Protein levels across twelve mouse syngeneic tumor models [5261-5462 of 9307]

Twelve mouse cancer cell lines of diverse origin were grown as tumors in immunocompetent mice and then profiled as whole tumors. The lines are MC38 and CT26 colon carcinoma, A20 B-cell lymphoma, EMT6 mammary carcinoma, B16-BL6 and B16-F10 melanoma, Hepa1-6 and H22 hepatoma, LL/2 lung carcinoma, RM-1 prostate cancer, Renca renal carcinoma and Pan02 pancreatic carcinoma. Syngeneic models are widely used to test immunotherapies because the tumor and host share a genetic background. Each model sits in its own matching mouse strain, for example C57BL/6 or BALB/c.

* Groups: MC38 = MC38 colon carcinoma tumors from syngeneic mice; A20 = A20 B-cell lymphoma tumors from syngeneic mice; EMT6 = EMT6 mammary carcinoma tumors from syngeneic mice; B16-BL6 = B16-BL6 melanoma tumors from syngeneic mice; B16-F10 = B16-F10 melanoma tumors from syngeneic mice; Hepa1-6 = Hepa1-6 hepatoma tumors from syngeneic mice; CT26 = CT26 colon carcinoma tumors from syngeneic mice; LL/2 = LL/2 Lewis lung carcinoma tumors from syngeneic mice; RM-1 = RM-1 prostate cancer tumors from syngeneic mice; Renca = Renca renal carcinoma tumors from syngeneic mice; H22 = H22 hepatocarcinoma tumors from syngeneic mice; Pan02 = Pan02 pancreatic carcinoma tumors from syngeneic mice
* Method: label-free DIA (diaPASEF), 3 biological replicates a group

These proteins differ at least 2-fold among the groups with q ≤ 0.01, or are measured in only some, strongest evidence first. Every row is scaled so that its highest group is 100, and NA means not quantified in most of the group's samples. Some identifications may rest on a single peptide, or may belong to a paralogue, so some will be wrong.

symbol	accession	name	MC38	A20	EMT6	B16-BL6	B16-F10	Hepa1-6	CT26	LL/2	RM-1	Renca	H22	Pan02
Mrpl39	Q9JKF7	Large ribosomal subunit protein mL39	65	75	31	76	100	51	50	65	64	59	46	36
Trmt11	Q9CWH5	tRNA (guanine(10)-N(2))-methyltransferase TRMT11	76	100	46	30	33	68	71	78	52	31	42	35
Mecom	P14404	Histone-lysine N-methyltransferase MECOM	NA	NA	NA	100	45	37	21	13	26	7	NA	30
Exd2	Q8VEG4	Exonuclease 3'-5' domain-containing protein 2	65	55	36	74	87	35	41	100	72	50	44	68
Klf4	Q60793	Krueppel-like factor 4	58	13	25	45	16	100	84	28	25	30	60	21
Fasn	P19096	Fatty acid synthase	44	41	47	100	60	52	33	60	36	68	60	33
Arhgef15	Q5FWH6	Rho guanine nucleotide exchange factor 15	18	19	35	24	33	28	28	31	100	30	41	24
Dmac1	Q9CQ00	Distal membrane-arm assembly complex protein 1	59	85	21	91	100	9	19	22	17	37	31	21
Pcnp	Q6P8I4	PEST proteolytic signal-containing nuclear protein	30	36	45	79	53	33	26	34	84	100	53	21
Chn1	Q91V57	N-chimaerin	6	NA	NA	13	NA	38	51	25	NA	NA	NA	100
Snx30	Q8CE50	Sorting nexin-30	92	100	36	33	41	45	41	45	46	48	44	43
Erc1	Q99MI1	ELKS/Rab6-interacting/CAST family member 1	62	54	85	63	48	100	69	34	42	42	76	67
Ttc21b	Q0HA38	Tetratricopeptide repeat protein 21B	66	51	80	90	98	18	50	63	72	100	45	90
Gtf2f1	Q3THK3	General transcription factor IIF subunit 1	47	83	46	32	28	31	54	62	86	40	100	44
Exosc1	Q9DAA6	Exosome complex component CSL4	71	100	48	41	53	57	68	70	67	39	59	40
Dhodh	O35435	Dihydroorotate dehydrogenase (quinone), mitochondrial	85	64	53	66	100	54	75	61	32	47	44	29
Ltbp2	O08999	Latent-transforming growth factor beta-binding protein 2	14	19	36	8	21	26	14	7	9	34	100	58
Nup88	Q8CEC0	Nuclear pore complex protein Nup88	51	100	35	41	55	47	44	47	45	39	45	37
Ccs	Q9WU84	Copper chaperone for superoxide dismutase	48	44	58	37	32	100	70	26	68	52	69	56
Hsp90aa1	P07901	Heat shock protein HSP 90-alpha	51	55	58	100	63	48	47	50	32	75	92	48
Hmgcl	P38060	Hydroxymethylglutaryl-CoA lyase, mitochondrial	56	66	48	44	54	29	39	70	48	100	50	48
Nup62	Q63850	Nuclear pore glycoprotein p62	57	100	36	35	54	40	43	46	53	34	39	36
Opa3	Q505D7	Optic atrophy 3 protein homolog	35	50	34	46	59	48	100	25	29	69	35	30
Heph	Q9Z0Z4	Hephaestin	NA	13	20	10	25	14	NA	NA	NA	100	6	NA
Nanp	Q9CPT3	N-acylneuraminate-9-phosphatase	36	84	35	37	34	87	54	57	67	34	100	57
Cad	B2RQC6	Multifunctional protein CAD	74	100	84	65	76	35	60	56	74	42	54	56
Angpt2	O35608	Angiopoietin-2	32	22	51	86	100	84	41	44	46	36	29	29
Tyw3	Q8BSA9	tRNA wybutosine-synthesizing protein 3 homolog	31	41	24	41	26	32	100	56	41	24	42	42
Cab39	Q06138	Calcium-binding protein 39	44	58	57	46	29	100	48	60	47	59	73	71
Cmtm8	Q9CZR4	CKLF-like MARVEL transmembrane domain-containing protein 8	NA	NA	NA	NA	6	100	NA	NA	NA	6	NA	NA
Pigo	Q9JJI6	GPI ethanolamine phosphate transferase 3, catalytic subunit	50	64	29	74	100	46	37	32	29	42	52	42
Ercc2	O08811	General transcription and DNA repair factor IIH helicase subunit XPD	79	100	52	32	63	90	66	51	81	55	60	48
Cuta	Q9CQ89	Protein CutA	39	100	45	53	39	37	53	50	40	31	82	50
Fam118b	Q8C569	Protein FAM118B	48	91	75	100	77	61	43	67	34	96	33	57
Ndufv3	Q8BK30	NADH dehydrogenase [ubiquinone] flavoprotein 3, mitochondrial	43	37	42	62	100	23	53	33	36	82	24	42
Mmaa	Q8C7H1	Methylmalonic aciduria type A homolog, mitochondrial	46	55	32	100	67	37	66	50	44	57	59	34
Chek2	Q9Z265	Serine/threonine-protein kinase Chk2	100	87	32	53	50	42	60	44	38	56	54	35
Fam20c	Q5MJS3	Extracellular serine/threonine protein kinase FAM20C	32	22	34	30	23	100	46	22	NA	34	30	93
Prmt7	Q922X9	Protein arginine N-methyltransferase 7	100	86	70	33	53	44	68	60	57	46	58	54
Trim72	Q1XH17	Tripartite motif-containing protein 72	8	23	8	11	9	18	16	17	11	4	16	100
Slc2a8	Q9JIF3	Solute carrier family 2, facilitated glucose transporter member 8	34	46	42	70	88	27	49	45	24	59	100	45
Ttc19	Q8CC21	Tetratricopeptide repeat protein 19, mitochondrial	70	63	46	100	98	56	82	63	54	82	35	60
Ago3	Q8CJF9	Protein argonaute-3	40	40	81	28	27	57	100	49	58	50	34	86
P01823	P01823	Ig heavy chain V region 36-60	NA	5	50	NA	NA	NA	17	NA	NA	NA	100	NA
Smc4	Q8CG47	Structural maintenance of chromosomes protein 4	66	100	49	68	52	39	98	72	60	57	65	44
Irf3	P70671	Interferon regulatory factor 3	77	98	60	55	47	100	80	32	86	51	67	75
Rragb	Q6NTA4	Ras-related GTP-binding protein B	63	52	56	100	98	57	44	52	38	82	41	48
Mrpl15	Q9CPR5	Large ribosomal subunit protein uL15m	75	79	31	78	100	48	57	66	62	58	44	36
Tpgs1	Q99MS8	Tubulin polyglutamylase complex subunit 1	58	38	47	95	100	21	47	37	43	38	29	60
Pdcd6	P12815	Programmed cell death protein 6	30	55	84	39	41	50	79	52	41	52	100	40
CEFIP	D3Z1D3	Cardiac-enriched FHL2-interacting protein	66	63	40	42	100	38	62	97	26	43	22	49
Wdr74	Q8VCG3	WD repeat-containing protein 74	68	100	50	64	91	41	63	68	72	30	44	31
Elf1	Q60775	ETS-related transcription factor Elf-1	30	78	41	14	23	69	41	24	62	30	100	30
Gpr141	Q7TQP0	Probable G-protein coupled receptor 141	NA	7	15	NA	NA	NA	100	NA	NA	84	24	NA
B4gat1	Q8BWP8	Beta-1,4-glucuronyltransferase 1	97	36	82	61	92	42	79	42	68	38	48	100
Cul2	Q9D4H8	Cullin-2	63	100	66	50	39	54	53	57	53	90	62	58
Nacc2	Q9DCM7	Nucleus accumbens-associated protein 2	32	NA	51	93	100	20	32	46	19	39	NA	65
Mrps17	Q9CQE3	Small ribosomal subunit protein uS17m	83	82	33	81	100	62	82	65	74	82	43	37
Vps35	Q9EQH3	Vacuolar protein sorting-associated protein 35	100	40	84	70	55	67	60	64	50	97	67	76
Dnajc17	Q91WT4	DnaJ homolog subfamily C member 17	54	100	50	35	43	46	35	49	87	47	66	32
Kctd9	Q80UN1	BTB/POZ domain-containing protein KCTD9	42	28	100	25	30	43	42	42	46	52	64	37
Fgd4	Q91ZT5	FYVE, RhoGEF and PH domain-containing protein 4	49	38	35	100	91	39	22	26	28	98	32	30
Rac3	P60764	Ras-related C3 botulinum toxin substrate 3	5	NA	51	NA	NA	NA	12	34	14	11	11	100
Riok1	Q922Q2	Serine/threonine-protein kinase RIO1	51	95	72	49	59	61	82	59	100	50	73	35
Sun1	Q9D666	SUN domain-containing protein 1	58	26	55	73	93	86	100	87	82	40	75	66
Mrpl20	Q9CQL4	Large ribosomal subunit protein bL20m	77	84	35	85	100	49	53	64	58	66	44	38
Pds5a	Q6A026	Sister chromatid cohesion protein PDS5 homolog A	50	100	37	60	52	47	64	52	55	50	38	43
Cc2d1b	Q8BRN9	Coiled-coil and C2 domain-containing protein 1B	43	100	69	50	53	70	40	57	44	69	46	49
Cdr2l	A2A6T1	Cerebellar degeneration-related protein 2-like	34	22	59	34	50	72	49	54	100	61	40	54
Selenof	Q9ERR7	Selenoprotein F	60	45	60	68	95	42	70	76	85	100	31	65
Cgref1	Q8R1U2	Cell growth regulator with EF hand domain protein 1	NA	NA	61	NA	20	100	15	12	38	10	76	57
Cnpy4	Q8BQ47	Protein canopy homolog 4	52	39	74	37	37	70	94	41	100	78	65	81
Ttll12	Q3UDE2	Tubulin--tyrosine ligase-like protein 12	46	41	78	48	33	50	69	66	64	65	85	100
Ttpal	Q9D3D0	Alpha-tocopherol transfer protein-like	34	100	66	36	28	36	65	55	54	54	52	63
Spi1	P17433	Transcription factor PU.1	38	100	40	NA	NA	18	19	44	21	22	23	50
Fbxl4	Q8BH70	F-box/LRR-repeat protein 4	52	38	33	48	71	100	41	75	50	54	29	33
Rad1	Q9QWZ1	Cell cycle checkpoint protein RAD1	68	64	42	53	26	100	44	54	49	47	84	46
Man1a2	P39098	Mannosyl-oligosaccharide 1,2-alpha-mannosidase IB	41	34	53	86	93	38	70	100	97	50	33	55
Amy1	P00687	Alpha-amylase 1	12	13	59	40	26	44	23	13	15	51	100	34
Siglec10	Q80ZE3	Sialic acid-binding Ig-like lectin 10	NA	100	NA	NA	NA	4	NA	NA	NA	NA	19	NA
Ttc27	Q8CD92	Tetratricopeptide repeat protein 27	84	100	79	37	39	61	93	75	84	78	90	55
Rfxap	Q8VCG9	Regulatory factor X-associated protein	18	100	19	31	23	35	22	39	53	26	34	17
Cep76	Q0VEJ0	Centrosomal protein of 76 kDa	46	100	45	38	28	31	46	45	30	50	72	36
Uba52	P62984	Ubiquitin-ribosomal protein eL40 fusion protein	85	100	74	20	18	25	50	69	75	37	65	64
Sema6a	O35464	Semaphorin-6A	4	NA	NA	100	46	80	23	10	43	NA	NA	17
Nono	Q99K48	Non-POU domain-containing octamer-binding protein	58	100	64	79	97	82	69	83	85	36	51	72
Cd79a	P11911	B-cell antigen receptor complex-associated protein alpha chain	5	100	13	5	NA	NA	7	5	8	8	2	NA
Nefm	P08553	Neurofilament medium polypeptide	41	49	32	29	32	27	100	27	20	51	35	31
Fra10ac1	Q8BP78	Protein FRA10AC1 homolog	59	80	33	97	52	100	55	96	72	34	62	54
Gatb	Q99JT1	Glutamyl-tRNA(Gln) amidotransferase subunit B, mitochondrial	50	96	46	98	95	70	59	78	55	100	45	39
Kif2a	P28740	Kinesin-like protein KIF2A	53	100	65	54	58	90	64	89	86	37	60	54
Pan3	Q640Q5	PAN2-PAN3 deadenylation complex subunit Pan3	30	58	40	37	38	100	45	34	39	51	34	33
Ndufs7	Q9DC70	NADH dehydrogenase [ubiquinone] iron-sulfur protein 7, mitochondrial	50	47	33	56	100	29	53	36	37	65	25	34
Scamp4	Q9JKV5	Secretory carrier-associated membrane protein 4	80	25	41	86	100	51	78	77	44	39	36	49
Zfpm2	Q8CCH7	Zinc finger protein ZFPM2	31	NA	26	29	NA	NA	100	NA	NA	NA	6	21
Epb41l3	Q9WV92	Band 4.1-like protein 3	32	64	74	71	48	53	51	100	40	33	83	78
Xpnpep2	B1AVD1	Xaa-Pro aminopeptidase 2	16	15	17	NA	11	13	100	11	12	9	5	19
Kcnab1	P63143	Voltage-gated potassium channel subunit beta-1	76	13	70	45	30	21	33	100	17	85	67	30
Pcna	P17918	Proliferating cell nuclear antigen	57	100	49	53	39	39	88	65	76	96	80	38
Ccdc134	Q8C7V8	Coiled-coil domain-containing protein 134	25	35	34	30	36	27	46	39	29	100	24	41
Mrpl55	Q9CZ83	Large ribosomal subunit protein mL55	85	76	28	83	100	49	56	59	62	59	39	41
Foxk1	P42128	Forkhead box protein K1	41	64	43	45	34	100	64	64	58	44	44	43
Maip1	Q8BHE8	m-AAA protease-interacting protein 1, mitochondrial	58	54	32	67	100	74	54	56	43	50	39	43
Slc39a4	Q78IQ7	Zinc transporter ZIP4	6	7	NA	28	41	100	23	NA	7	3	39	17
P2ry13	Q9D8I2	P2Y purinoceptor 13	42	54	57	NA	NA	11	32	39	13	53	NA	100
Smad4	P97471	Mothers against decapentaplegic homolog 4	97	66	88	71	60	98	75	70	100	73	81	27
Ccar2	Q8VDP4	Cell cycle and apoptosis regulator protein 2	37	100	54	39	51	80	59	54	92	51	66	78
Sephs1	Q8BH69	Selenide, water dikinase 1	51	50	85	58	28	70	74	70	90	100	77	89
Desi1	Q9CQT7	Desumoylating isopeptidase 1	25	47	55	30	21	30	41	40	34	100	50	31
Myh1	Q5SX40	Myosin-1	5	3	8	7	7	25	4	3	3	NA	19	100
Wwp2	Q9DBH0	NEDD4-like E3 ubiquitin-protein ligase WWP2	52	55	39	77	100	47	49	68	45	37	41	30
Setd7	Q8VHL1	Histone-lysine N-methyltransferase SETD7	43	89	63	58	34	77	47	77	78	65	63	100
Rfx5	Q9JL61	DNA-binding protein Rfx5	29	100	38	29	28	33	27	37	52	34	33	33
Slc6a6	O35316	Sodium- and chloride-dependent taurine transporter	46	46	85	100	89	30	39	51	69	57	81	37
Scamp5	Q9JKD3	Secretory carrier-associated membrane protein 5	37	21	22	94	100	29	33	73	58	84	21	77
Tcf12	Q61286	Transcription factor 12	20	42	29	37	42	26	42	48	100	27	37	32
Dsn1	Q9CYC5	Kinetochore-associated protein DSN1 homolog	49	100	49	52	63	41	77	88	60	65	73	26
Lims2	Q91XD2	LIM and senescent cell antigen-like-containing domain protein 2	12	9	69	20	12	43	14	21	17	100	21	61
Rab20	P35295	Ras-related protein Rab-20	54	23	63	52	54	40	22	52	65	100	32	76
Dis3l	Q8C0S1	DIS3-like exonuclease 1	57	87	57	41	41	100	76	70	40	51	31	64
Gmps	Q3THK7	GMP synthase [glutamine-hydrolyzing]	44	61	40	54	39	67	42	64	100	40	64	42
Rnf4	Q9QZS2	E3 ubiquitin-protein ligase RNF4	22	46	35	36	44	44	25	35	48	18	100	28
Rad23b	P54728	UV excision repair protein RAD23 homolog B	100	64	49	47	35	88	57	87	70	36	98	56
Melk	Q61846	Maternal embryonic leucine zipper kinase	80	82	35	63	61	60	80	100	55	44	94	41
Zfp91	Q62511	E3 ubiquitin-protein ligase ZFP91	100	68	59	45	35	81	60	89	75	42	86	48
Gipc1	Q9Z0G0	PDZ domain-containing protein GIPC1	38	44	57	100	95	79	58	38	46	55	80	47
Psma4	Q9R1P0	Proteasome subunit alpha type-4	61	67	75	42	32	68	59	54	70	64	100	61
Ipo7	Q9EPL8	Importin-7	100	56	65	49	44	76	77	53	60	33	67	48
Pdpk1	Q9Z2A0	3-phosphoinositide-dependent protein kinase 1	50	100	50	47	37	65	58	69	82	46	71	50
Mlph	Q91V27	Melanophilin	6	26	NA	53	100	19	NA	19	3	5	5	NA
Cd248	Q91V98	Endosialin	28	19	46	25	25	100	22	26	35	32	70	97
Tuba3a	P05214	Tubulin alpha-3 chain	28	21	55	50	50	73	43	45	60	46	49	100
Eif4g3	Q80XI3	Eukaryotic translation initiation factor 4 gamma 3	63	100	86	37	58	91	44	77	90	87	67	81
Trmt112	Q9DCG9	Multifunctional methyltransferase subunit TRM112-like protein	72	100	45	53	34	59	57	47	36	38	51	44
Pip5k1c	O70161	Phosphatidylinositol 4-phosphate 5-kinase type-1 gamma	57	100	56	48	47	39	40	96	42	55	62	59
Cpsf6	Q6NVF9	Cleavage and polyadenylation specificity factor subunit 6	42	100	38	54	59	49	49	54	72	35	45	48
Abca6	Q8K441	ATP-binding cassette sub-family A member 6	NA	NA	NA	NA	19	100	NA	9	9	NA	8	7
Mrpl2	Q9D773	Large ribosomal subunit protein uL2m	79	84	32	88	100	58	67	78	74	79	43	45
Vezt	Q3ZK22	Vezatin	100	52	95	88	93	39	82	85	76	42	37	69
Setd2	E9Q5F9	Histone-lysine N-methyltransferase SETD2	50	53	42	61	100	39	43	70	77	31	45	39
Cd93	O89103	Complement component C1q receptor	85	40	65	39	49	88	84	100	89	29	34	66
Tm2d1	Q99MB3	TM2 domain-containing protein 1	70	37	53	82	100	17	34	31	24	34	29	39
Cblb	Q3TTA7	E3 ubiquitin-protein ligase CBL-B	41	40	49	36	32	62	32	40	100	42	55	54
Treml1	Q8K558	Trem-like transcript 1 protein	12	9	36	17	100	17	45	14	14	16	31	9
Fam117a	Q7TNF9	Protein FAM117A	NA	100	NA	NA	NA	31	NA	11	53	NA	NA	35
Pex2	P55098	Peroxisome biogenesis factor 2	42	20	20	48	100	37	26	49	32	53	39	24
Prpf38a	Q4FK66	Pre-mRNA-splicing factor 38A	58	100	43	49	69	40	40	58	66	35	40	44
Larp1	Q6ZQ58	La-related protein 1	49	60	47	75	58	69	55	52	100	36	73	33
Iars2	Q8BIJ6	Isoleucine--tRNA ligase, mitochondrial	35	52	38	84	88	100	87	91	60	67	63	54
Prdx1	P35700	Peroxiredoxin-1	43	45	72	100	54	97	36	43	36	74	44	45
Znf598	Q80YR4	E3 ubiquitin-protein ligase ZNF598	60	33	41	44	41	100	51	58	74	67	77	44
B9d1	Q9R1S0	B9 domain-containing protein 1	34	64	36	100	93	23	65	28	25	53	32	68
Apaf1	O88879	Apoptotic protease-activating factor 1	100	62	77	38	52	83	46	50	70	47	62	78
Bccip	Q9CWI3	BRCA2 and CDKN1A-interacting protein	69	100	46	37	37	97	76	63	58	50	98	43
Rnf157	Q3TEL6	E3 ubiquitin ligase Rnf157	39	30	36	69	100	NA	25	35	29	24	39	56
Ccnt2	Q7TQK0	Cyclin-T2	94	80	29	99	89	100	21	65	89	44	69	69
Atad2	Q8CDM1	ATPase family AAA domain-containing protein 2	64	100	33	78	86	40	100	57	33	42	60	42
Rsl1d1	Q8BVY0	Ribosomal L1 domain-containing protein 1	75	97	47	67	83	37	53	91	100	50	40	26
Arid1a	A2BH40	AT-rich interactive domain-containing protein 1A	37	100	50	68	50	60	42	51	71	36	58	51
Mrpl47	Q8K2Y7	Large ribosomal subunit protein uL29m	75	72	36	88	100	54	64	61	69	73	41	43
Cyb561d2	Q9WUE3	Transmembrane reductase CYB561D2	70	56	45	68	90	18	64	69	52	68	100	77
Ppa1	Q9D819	Inorganic pyrophosphatase	68	59	89	49	30	100	54	68	68	54	81	55
Rbbp4	Q60972	Histone-binding protein RBBP4	44	100	43	44	42	44	48	48	55	36	48	44
Mtfr1l	Q9CWE0	Mitochondrial fission regulator 1-like	33	72	45	100	98	73	77	75	94	50	43	53
Hint1	P70349	Adenosine 5'-monophosphoramidase HINT1	27	67	49	80	42	100	55	59	84	66	55	69
Mrpl46	Q9EQI8	Large ribosomal subunit protein mL46	100	89	35	84	97	55	64	64	78	80	52	49
Tbc1d31	Q6NXY1	TBC1 domain family member 31	73	50	44	72	84	23	100	34	61	64	53	30
Zbed6	D2EAC2	Zinc finger BED domain-containing protein 6	56	28	53	38	34	100	47	47	62	35	55	69
Hsp90b1	P08113	Endoplasmin	63	33	65	90	100	42	79	50	54	59	39	52
Prelp	Q9JK53	Prolargin	27	14	54	13	17	16	13	11	10	13	55	100
Uqcrc2	Q9DB77	Cytochrome b-c1 complex subunit 2, mitochondrial	39	42	34	65	100	27	60	35	32	39	48	34
Nup107	Q8BH74	Nuclear pore complex protein Nup107	54	100	35	43	66	44	41	53	51	33	42	34
Sdhaf1	Q3U276	Succinate dehydrogenase assembly factor 1, mitochondrial	29	100	24	53	69	27	63	40	43	56	27	54
Llgl1	Q80Y17	Lethal(2) giant larvae protein homolog 1	75	40	80	73	63	90	79	54	62	73	91	100
Kctd1	Q5M956	BTB/POZ domain-containing protein KCTD1	27	52	27	100	64	20	19	17	20	29	15	57
Slc17a5	Q8BN82	Sialin	56	59	56	64	100	45	45	88	25	79	66	45
Tpm3	P21107	Tropomyosin alpha-3 chain	29	28	100	25	28	42	44	40	45	27	59	59
Sugt1	Q9CX34	Protein SGT1 homolog	38	43	56	53	33	40	44	37	63	40	100	57
Ell	O08856	RNA polymerase II elongation factor ELL	51	71	61	41	43	65	57	73	79	49	100	35
Golga4	Q91VW5	Golgin subfamily A member 4	87	38	74	96	93	100	58	93	95	92	66	95
Mrpl28	Q9D1B9	Large ribosomal subunit protein bL28m	71	69	32	75	100	51	60	66	67	70	41	40
Zcchc8	Q9CYA6	Zinc finger CCHC domain-containing protein 8	49	100	61	51	66	64	55	40	49	37	73	46
Ube2q1	Q7TSS2	Ubiquitin-conjugating enzyme E2 Q1	33	50	46	50	39	42	28	36	100	48	35	37
Cep250	Q60952	Centrosome-associated protein CEP250	63	69	88	36	56	43	59	100	100	85	31	74
Dpf2	Q61103	Zinc finger protein ubi-d4	39	100	47	45	41	54	50	67	68	37	41	58
Tbca	P48428	Tubulin-specific chaperone A	48	46	45	48	26	59	37	55	44	30	100	48
Stam2	O88811	Signal transducing adapter molecule 2	61	38	63	64	65	100	67	59	96	95	69	71
Armc10	Q9D0L7	Armadillo repeat-containing protein 10	89	91	81	68	94	100	41	94	54	62	34	72
Asb6	Q91ZU1	Ankyrin repeat and SOCS box protein 6	79	42	58	47	37	77	54	61	47	52	100	55
Exoc7	O35250	Exocyst complex component 7	72	41	77	58	47	98	87	65	54	70	78	100
Trim26	Q99PN3	Tripartite motif-containing protein 26	64	64	44	31	32	68	48	63	100	57	31	64
Bank1	Q80VH0	B-cell scaffold protein with ankyrin repeats	8	100	28	18	NA	34	NA	20	54	14	NA	NA
Gls	D3Z7P3	Glutaminase kidney isoform, mitochondrial	89	61	41	40	42	100	72	58	68	56	36	42
Nup155	Q99P88	Nuclear pore complex protein Nup155	60	100	38	38	62	40	39	53	46	58	38	34
Tacc3	Q9JJ11	Transforming acidic coiled-coil-containing protein 3	43	55	45	39	28	33	54	47	40	30	100	30
Kif1c	O35071	Kinesin-like protein KIF1C	75	37	72	51	43	100	55	58	74	53	50	82
Ska1	Q9CPV1	SKA complex subunit 1	41	78	39	40	41	27	67	61	38	39	100	31
Slc35c1	Q8BLX4	GDP-fucose transporter 1	35	53	30	34	38	73	32	41	43	100	55	32
Enpp5	Q9EQG7	Ectonucleotide pyrophosphatase/phosphodiesterase family member 5	26	13	10	42	33	20	16	20	23	100	18	17
Bpgm	P15327	Bisphosphoglycerate mutase	19	23	47	84	100	72	28	35	23	35	23	42
Srsf7	Q8BL97	Serine/arginine-rich splicing factor 7	73	100	49	61	90	45	63	79	76	37	43	56
Atg2b	Q80XK6	Autophagy-related protein 2 homolog B	62	64	64	100	91	48	35	62	56	60	84	82